== Proteins across vehicle and two dilutions of an organophosphate ester mixture in human THP-1 macrophages ==

Organophosphate esters are flame retardants and plasticizers found in household dust and are suspected of disturbing lipid metabolism. Human THP-1 macrophages were exposed for 48 hours to vehicle or to a representative dust-derived mixture at 1:100,000 or at the stronger 1:20,000 dilution. Whole-cell lysates were compared by tandem mass tag proteomics.

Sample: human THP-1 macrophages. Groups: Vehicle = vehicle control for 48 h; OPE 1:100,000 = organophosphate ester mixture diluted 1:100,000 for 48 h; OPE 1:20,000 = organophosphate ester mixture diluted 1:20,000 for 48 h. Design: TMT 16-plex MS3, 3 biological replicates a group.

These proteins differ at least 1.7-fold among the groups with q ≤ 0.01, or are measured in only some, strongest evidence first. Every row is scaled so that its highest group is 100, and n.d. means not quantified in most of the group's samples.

PELO: Vehicle = 24, OPE 1:100,000 = 32, OPE 1:20,000 = 100; SDF4: Vehicle = 100, OPE 1:100,000 = 95, OPE 1:20,000 = 30; NCSTN: Vehicle = 100, OPE 1:100,000 = 79, OPE 1:20,000 = 46; TGOLN2: Vehicle = 98, OPE 1:100,000 = 100, OPE 1:20,000 = 47; NDUFA4: Vehicle = 100, OPE 1:100,000 = 79, OPE 1:20,000 = 53; COX6C: Vehicle = 100, OPE 1:100,000 = 88, OPE 1:20,000 = 53; PRKCD: Vehicle = 100, OPE 1:100,000 = 72, OPE 1:20,000 = 53; KCNN4: Vehicle = 100, OPE 1:100,000 = 69, OPE 1:20,000 = 54; TGFB1: Vehicle = 98, OPE 1:100,000 = 100, OPE 1:20,000 = 55; DNAJC1: Vehicle = 100, OPE 1:100,000 = 88, OPE 1:20,000 = 55; DUT: Vehicle = 100, OPE 1:100,000 = 90, OPE 1:20,000 = 57.

At the stronger 1:20,000 dilution, several Golgi and secretory-pathway proteins (SDF4, TGOLN2, nicastrin) and two cytochrome c oxidase subunits (NDUFA4, COX6C) fall to roughly a third to a half of their vehicle level. The 1:100,000 group mostly sits close to vehicle, so these proteins look dose-graded. The ribosome rescue factor pelota (PELO) shows the opposite pattern and is highest at 1:20,000.